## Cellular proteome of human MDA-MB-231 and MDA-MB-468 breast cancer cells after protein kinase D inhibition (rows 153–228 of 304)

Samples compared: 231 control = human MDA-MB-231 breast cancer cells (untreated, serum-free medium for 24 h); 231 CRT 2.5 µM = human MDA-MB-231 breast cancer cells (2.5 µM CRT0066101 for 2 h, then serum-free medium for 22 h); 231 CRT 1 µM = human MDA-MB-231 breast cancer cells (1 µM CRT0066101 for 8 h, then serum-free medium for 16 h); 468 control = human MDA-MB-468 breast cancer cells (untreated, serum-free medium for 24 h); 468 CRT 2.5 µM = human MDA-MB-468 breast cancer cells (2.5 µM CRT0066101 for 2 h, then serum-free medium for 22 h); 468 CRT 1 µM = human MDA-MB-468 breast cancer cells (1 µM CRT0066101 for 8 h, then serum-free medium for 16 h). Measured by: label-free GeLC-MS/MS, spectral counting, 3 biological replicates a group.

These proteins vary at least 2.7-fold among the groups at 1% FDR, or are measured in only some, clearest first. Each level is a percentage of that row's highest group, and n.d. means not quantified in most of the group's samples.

Emerin (EMD): 231 control = 32, 231 CRT 2.5 µM = 34, 231 CRT 1 µM = 28, 468 control = 84, 468 CRT 2.5 µM = 100, 468 CRT 1 µM = 87; Translocation protein SEC63 homolog (SEC63): 231 control = 25, 231 CRT 2.5 µM = 32, 231 CRT 1 µM = 25, 468 control = 81, 468 CRT 2.5 µM = 100, 468 CRT 1 µM = 81; CCAAT/enhancer-binding protein zeta (CEBPZ): 231 control = 32, 231 CRT 2.5 µM = 28, 231 CRT 1 µM = 45, 468 control = 100, 468 CRT 2.5 µM = 88, 468 CRT 1 µM = 100; Far upstream element-binding protein 1 (FUBP1): 231 control = 39, 231 CRT 2.5 µM = 36, 231 CRT 1 µM = 38, 468 control = 94, 468 CRT 2.5 µM = 89, 468 CRT 1 µM = 100; Cofilin-2 (CFL2): 231 control = 76, 231 CRT 2.5 µM = 96, 231 CRT 1 µM = 100, 468 control = 16, 468 CRT 2.5 µM = 25, 468 CRT 1 µM = 31; Epidermal growth factor receptor kinase substrate 8-like protein 2 (EPS8L2): 231 control = 100, 231 CRT 2.5 µM = 93, 231 CRT 1 µM = 96, 468 control = 33, 468 CRT 2.5 µM = 42, 468 CRT 1 µM = 37; Nucleosome assembly protein 1-like 1 (NAP1L1): 231 control = 97, 231 CRT 2.5 µM = 100, 231 CRT 1 µM = 90, 468 control = 37, 468 CRT 2.5 µM = 43, 468 CRT 1 µM = 38; Inositol monophosphatase 1 (IMPA1): 231 control = 75, 231 CRT 2.5 µM = 90, 231 CRT 1 µM = 100, 468 control = 27, 468 CRT 2.5 µM = 27, 468 CRT 1 µM = 24; Zyxin (ZYX): 231 control = 82, 231 CRT 2.5 µM = 68, 231 CRT 1 µM = 100, 468 control = 28, 468 CRT 2.5 µM = 25, 468 CRT 1 µM = 31; Tyrosine-protein phosphatase non-receptor type 23 (PTPN23): 231 control = 98, 231 CRT 2.5 µM = 100, 231 CRT 1 µM = 86, 468 control = 38, 468 CRT 2.5 µM = 32, 468 CRT 1 µM = 30; Actin-related protein 2/3 complex subunit 1A (ARPC1A): 231 control = 98, 231 CRT 2.5 µM = 100, 231 CRT 1 µM = 82, 468 control = 27, 468 CRT 2.5 µM = 42, 468 CRT 1 µM = 25; Golgi-specific brefeldin A-resistance guanine nucleotide exchange factor 1 (GBF1): 231 control = 94, 231 CRT 2.5 µM = 94, 231 CRT 1 µM = 100, 468 control = 39, 468 CRT 2.5 µM = 22, 468 CRT 1 µM = 20; Switch-associated protein 70 (SWAP70): 231 control = 100, 231 CRT 2.5 µM = 94, 231 CRT 1 µM = 67, 468 control = 16, 468 CRT 2.5 µM = 10, 468 CRT 1 µM = 24; Ethylmalonyl-CoA decarboxylase (ECHDC1): 231 control = 19, 231 CRT 2.5 µM = 47, 231 CRT 1 µM = 32, 468 control = 100, 468 CRT 2.5 µM = 76, 468 CRT 1 µM = 94; Pachytene checkpoint protein 2 homolog (TRIP13): 231 control = 19, 231 CRT 2.5 µM = 40, 231 CRT 1 µM = 45, 468 control = 75, 468 CRT 2.5 µM = 100, 468 CRT 1 µM = 86; Inactive C-alpha-formylglycine-generating enzyme 2 (SUMF2): 231 control = 35, 231 CRT 2.5 µM = 31, 231 CRT 1 µM = 27, 468 control = 71, 468 CRT 2.5 µM = 100, 468 CRT 1 µM = 87; Ras GTPase-activating-like protein IQGAP3 (IQGAP3): 231 control = 100, 231 CRT 2.5 µM = 85, 231 CRT 1 µM = 95, 468 control = 18, 468 CRT 2.5 µM = 27, 468 CRT 1 µM = 32; Golgin subfamily A member 4 (GOLGA4): 231 control = 99, 231 CRT 2.5 µM = 98, 231 CRT 1 µM = 100, 468 control = 23, 468 CRT 2.5 µM = 25, 468 CRT 1 µM = 28; ADP-ribose glycohydrolase MACROD1 (MACROD1): 231 control = 26, 231 CRT 2.5 µM = 29, 231 CRT 1 µM = 24, 468 control = 85, 468 CRT 2.5 µM = 100, 468 CRT 1 µM = 69; CD166 antigen (ALCAM): 231 control = 100, 231 CRT 2.5 µM = 97, 231 CRT 1 µM = 73, 468 control = 38, 468 CRT 2.5 µM = 37, 468 CRT 1 µM = 32; Zinc finger CCCH domain-containing protein 11A (ZC3H11A/ZC3H11B): 231 control = 29, 231 CRT 2.5 µM = 26, 231 CRT 1 µM = 16, 468 control = 78, 468 CRT 2.5 µM = 100, 468 CRT 1 µM = 70; Protein Niban 2 (NIBAN2): 231 control = 100, 231 CRT 2.5 µM = 94, 231 CRT 1 µM = 94, 468 control = 39, 468 CRT 2.5 µM = 36, 468 CRT 1 µM = 35; Heterogeneous nuclear ribonucleoprotein U-like protein 2 (HNRNPUL2): 231 control = 43, 231 CRT 2.5 µM = 36, 231 CRT 1 µM = 41, 468 control = 100, 468 CRT 2.5 µM = 87, 468 CRT 1 µM = 97; Delta(24)-sterol reductase (DHCR24): 231 control = 30, 231 CRT 2.5 µM = 20, 231 CRT 1 µM = 27, 468 control = 84, 468 CRT 2.5 µM = 87, 468 CRT 1 µM = 100; Membrane-associated progesterone receptor component 1 (PGRMC1): 231 control = 37, 231 CRT 2.5 µM = 39, 231 CRT 1 µM = 45, 468 control = 85, 468 CRT 2.5 µM = 100, 468 CRT 1 µM = 89; Epoxide hydrolase 1 (EPHX1): 231 control = 45, 231 CRT 2.5 µM = 35, 231 CRT 1 µM = 36, 468 control = 81, 468 CRT 2.5 µM = 100, 468 CRT 1 µM = 90; Ubiquitin carboxyl-terminal hydrolase 19 (USP19): 231 control = 99, 231 CRT 2.5 µM = 98, 231 CRT 1 µM = 100, 468 control = 32, 468 CRT 2.5 µM = 36, 468 CRT 1 µM = 42; Protein NipSnap homolog 1 (NIPSNAP1): 231 control = 26, 231 CRT 2.5 µM = 25, 231 CRT 1 µM = 24, 468 control = 77, 468 CRT 2.5 µM = 100, 468 CRT 1 µM = 80.
Agrin (AGRN): 231 control = 100, 231 CRT 2.5 µM = 74, 231 CRT 1 µM = 80, 468 control = 23, 468 CRT 2.5 µM = 40, 468 CRT 1 µM = 49; Sorbitol dehydrogenase (SORD): 231 control = 87, 231 CRT 2.5 µM = 100, 231 CRT 1 µM = 70, 468 control = 22, 468 CRT 2.5 µM = 15, 468 CRT 1 µM = 27; 3-hydroxyisobutyrate dehydrogenase, mitochondrial (HIBADH): 231 control = 18, 231 CRT 2.5 µM = 29, 231 CRT 1 µM = 29, 468 control = 100, 468 CRT 2.5 µM = 87, 468 CRT 1 µM = 77; Ras-related protein R-Ras (RRAS): 231 control = 69, 231 CRT 2.5 µM = 81, 231 CRT 1 µM = 100, 468 control = 38, 468 CRT 2.5 µM = 16, 468 CRT 1 µM = 23; Tubulin beta-2A chain (TUBB2A): 231 control = 68, 231 CRT 2.5 µM = 100, 231 CRT 1 µM = 75, 468 control = 24, 468 CRT 2.5 µM = 25, 468 CRT 1 µM = 27; Ribosomal RNA processing protein 1 homolog B (RRP1B): 231 control = 39, 231 CRT 2.5 µM = 31, 231 CRT 1 µM = 45, 468 control = 83, 468 CRT 2.5 µM = 100, 468 CRT 1 µM = 95; MMS19 nucleotide excision repair protein homolog (MMS19): 231 control = 84, 231 CRT 2.5 µM = 100, 231 CRT 1 µM = 67, 468 control = 24, 468 CRT 2.5 µM = 38, 468 CRT 1 µM = 40; Acetyl-CoA carboxylase 1 (ACACA): 231 control = 100, 231 CRT 2.5 µM = 79, 231 CRT 1 µM = 90, 468 control = 31, 468 CRT 2.5 µM = 34, 468 CRT 1 µM = 26; Protein phosphatase 1 regulatory subunit 12A (PPP1R12A): 231 control = 85, 231 CRT 2.5 µM = 100, 231 CRT 1 µM = 82, 468 control = 31, 468 CRT 2.5 µM = 33, 468 CRT 1 µM = 29; Laminin subunit beta-1 (LAMB1): 231 control = 100, 231 CRT 2.5 µM = 78, 231 CRT 1 µM = 92, 468 control = 27, 468 CRT 2.5 µM = n.d., 468 CRT 1 µM = 24; Mitochondrial inner membrane m-AAA protease component AFG3L2 (AFG3L2): 231 control = 40, 231 CRT 2.5 µM = 36, 231 CRT 1 µM = 33, 468 control = 86, 468 CRT 2.5 µM = 97, 468 CRT 1 µM = 100; UTP--glucose-1-phosphate uridylyltransferase (UGP2): 231 control = 44, 231 CRT 2.5 µM = 35, 231 CRT 1 µM = 35, 468 control = 76, 468 CRT 2.5 µM = 100, 468 CRT 1 µM = 79; Thrombospondin-1 (THBS1): 231 control = 80, 231 CRT 2.5 µM = 62, 231 CRT 1 µM = 100, 468 control = 22, 468 CRT 2.5 µM = 71, 468 CRT 1 µM = 75; Plasma membrane calcium-transporting ATPase 1 (ATP2B1): 231 control = 100, 231 CRT 2.5 µM = 91, 231 CRT 1 µM = 88, 468 control = 37, 468 CRT 2.5 µM = 32, 468 CRT 1 µM = 38; Supervillin (SVIL): 231 control = 100, 231 CRT 2.5 µM = 62, 231 CRT 1 µM = 74, 468 control = 42, 468 CRT 2.5 µM = 38, 468 CRT 1 µM = 28; Protein enabled homolog (ENAH/EVL): 231 control = 37, 231 CRT 2.5 µM = 31, 231 CRT 1 µM = 34, 468 control = 81, 468 CRT 2.5 µM = 100, 468 CRT 1 µM = 82; La-related protein 1 (LARP1/LARP1B): 231 control = 39, 231 CRT 2.5 µM = 35, 231 CRT 1 µM = 39, 468 control = 74, 468 CRT 2.5 µM = 100, 468 CRT 1 µM = 95; Insulin-like growth factor 2 mRNA-binding protein 2 (IGF2BP2): 231 control = 100, 231 CRT 2.5 µM = 62, 231 CRT 1 µM = 47, 468 control = 13, 468 CRT 2.5 µM = 12, 468 CRT 1 µM = 12; CLIP-associating protein 2 (CLASP2): 231 control = 100, 231 CRT 2.5 µM = 70, 231 CRT 1 µM = 71, 468 control = 40, 468 CRT 2.5 µM = 28, 468 CRT 1 µM = 36; Vesicle-associated membrane protein-associated protein A (VAPA): 231 control = 30, 231 CRT 2.5 µM = 36, 231 CRT 1 µM = 48, 468 control = 100, 468 CRT 2.5 µM = 92, 468 CRT 1 µM = 73; Spermidine synthase (SRM): 231 control = 66, 231 CRT 2.5 µM = 100, 231 CRT 1 µM = 92, 468 control = 35, 468 CRT 2.5 µM = 18, 468 CRT 1 µM = 21; Annexin A8-like protein 1 (ANXA8L1): 231 control = 25, 231 CRT 2.5 µM = 23, 231 CRT 1 µM = 25, 468 control = 88, 468 CRT 2.5 µM = 100, 468 CRT 1 µM = 92; Ribonucleoside-diphosphate reductase subunit M2 (RRM2/RRM2B): 231 control = 32, 231 CRT 2.5 µM = 16, 231 CRT 1 µM = 25, 468 control = 79, 468 CRT 2.5 µM = 70, 468 CRT 1 µM = 100; Tubulin alpha-4A chain (TUBA4A): 231 control = 100, 231 CRT 2.5 µM = 93, 231 CRT 1 µM = 89, 468 control = 33, 468 CRT 2.5 µM = 41, 468 CRT 1 µM = 30; SUMO-activating enzyme subunit 1 (SAE1): 231 control = 35, 231 CRT 2.5 µM = 35, 231 CRT 1 µM = 34, 468 control = 87, 468 CRT 2.5 µM = 85, 468 CRT 1 µM = 100; Centrosomal protein of 170 kDa (CEP170/CEP170P1): 231 control = 100, 231 CRT 2.5 µM = 92, 231 CRT 1 µM = 88, 468 control = 25, 468 CRT 2.5 µM = 32, 468 CRT 1 µM = 23; Zinc finger protein 638 (ZNF638): 231 control = 24, 231 CRT 2.5 µM = 33, 231 CRT 1 µM = 27, 468 control = 93, 468 CRT 2.5 µM = 94, 468 CRT 1 µM = 100; Mitochondrial import receptor subunit TOM34 (TOMM34): 231 control = 89, 231 CRT 2.5 µM = 100, 231 CRT 1 µM = 96, 468 control = 32, 468 CRT 2.5 µM = 31, 468 CRT 1 µM = 40.
Calumenin (CALU): 231 control = 73, 231 CRT 2.5 µM = 100, 231 CRT 1 µM = 83, 468 control = 39, 468 CRT 2.5 µM = 29, 468 CRT 1 µM = 36; Succinyl-CoA:3-ketoacid coenzyme A transferase 1, mitochondrial (OXCT1/OXCT2): 231 control = 39, 231 CRT 2.5 µM = 23, 231 CRT 1 µM = 26, 468 control = 69, 468 CRT 2.5 µM = 100, 468 CRT 1 µM = 77; Multifunctional procollagen lysine hydroxylase and glycosyltransferase LH3 (PLOD3): 231 control = 100, 231 CRT 2.5 µM = 84, 231 CRT 1 µM = 71, 468 control = 33, 468 CRT 2.5 µM = 27, 468 CRT 1 µM = 27; Kinesin light chain 1 (KLC1): 231 control = 88, 231 CRT 2.5 µM = 67, 231 CRT 1 µM = 100, 468 control = 25, 468 CRT 2.5 µM = 25, 468 CRT 1 µM = 33; Telomere-associated protein RIF1 (RIF1): 231 control = 38, 231 CRT 2.5 µM = 22, 231 CRT 1 µM = 25, 468 control = 92, 468 CRT 2.5 µM = 100, 468 CRT 1 µM = 81; ATP-dependent RNA helicase DHX30 (DHX30): 231 control = 100, 231 CRT 2.5 µM = 75, 231 CRT 1 µM = 97, 468 control = 37, 468 CRT 2.5 µM = 38, 468 CRT 1 µM = 35; Palmitoyl-protein thioesterase 1 (PPT1): 231 control = 41, 231 CRT 2.5 µM = 26, 231 CRT 1 µM = 43, 468 control = 100, 468 CRT 2.5 µM = 97, 468 CRT 1 µM = 84; GDP-mannose 4,6 dehydratase (GMDS): 231 control = 29, 231 CRT 2.5 µM = 33, 231 CRT 1 µM = 26, 468 control = 90, 468 CRT 2.5 µM = 71, 468 CRT 1 µM = 100; LIM and SH3 domain protein 1 (LASP1): 231 control = 100, 231 CRT 2.5 µM = 89, 231 CRT 1 µM = 76, 468 control = 32, 468 CRT 2.5 µM = 37, 468 CRT 1 µM = 33; Proteasome assembly chaperone 2 (PSMG2): 231 control = 21, 231 CRT 2.5 µM = 57, 231 CRT 1 µM = 43, 468 control = 93, 468 CRT 2.5 µM = 100, 468 CRT 1 µM = 92; Solute carrier family 2, facilitated glucose transporter member 1 (SLC2A1): 231 control = 100, 231 CRT 2.5 µM = 85, 231 CRT 1 µM = 80, 468 control = 49, 468 CRT 2.5 µM = 44, 468 CRT 1 µM = 29; DNA replication licensing factor MCM6 (MCM6): 231 control = 36, 231 CRT 2.5 µM = 37, 231 CRT 1 µM = 42, 468 control = 77, 468 CRT 2.5 µM = 100, 468 CRT 1 µM = 92; GMP synthase [glutamine-hydrolyzing] (GMPS): 231 control = 46, 231 CRT 2.5 µM = 36, 231 CRT 1 µM = 43, 468 control = 84, 468 CRT 2.5 µM = 98, 468 CRT 1 µM = 100; Anamorsin (CIAPIN1): 231 control = 28, 231 CRT 2.5 µM = 34, 231 CRT 1 µM = 37, 468 control = 74, 468 CRT 2.5 µM = 100, 468 CRT 1 µM = 69; Myosin phosphatase Rho-interacting protein (MPRIP): 231 control = 93, 231 CRT 2.5 µM = 100, 231 CRT 1 µM = 100, 468 control = 31, 468 CRT 2.5 µM = 33, 468 CRT 1 µM = 31; Sickle tail protein homolog (KIAA1217): 231 control = 28, 231 CRT 2.5 µM = 27, 231 CRT 1 µM = 22, 468 control = 100, 468 CRT 2.5 µM = 96, 468 CRT 1 µM = 93; Adapter molecule crk (CRK): 231 control = 87, 231 CRT 2.5 µM = 100, 231 CRT 1 µM = 97, 468 control = 57, 468 CRT 2.5 µM = 50, 468 CRT 1 µM = 37; Secernin-1 (SCRN1): 231 control = 95, 231 CRT 2.5 µM = 100, 231 CRT 1 µM = 72, 468 control = 30, 468 CRT 2.5 µM = 41, 468 CRT 1 µM = 39; GDP-fucose protein O-fucosyltransferase 1 (POFUT1): 231 control = 69, 231 CRT 2.5 µM = 100, 231 CRT 1 µM = 79, 468 control = 31, 468 CRT 2.5 µM = 30, 468 CRT 1 µM = 28; Guanine nucleotide-binding protein G(s) subunit alpha isoforms XLas (GNAS/GNAL): 231 control = 78, 231 CRT 2.5 µM = 100, 231 CRT 1 µM = 92, 468 control = 29, 468 CRT 2.5 µM = 35, 468 CRT 1 µM = 36.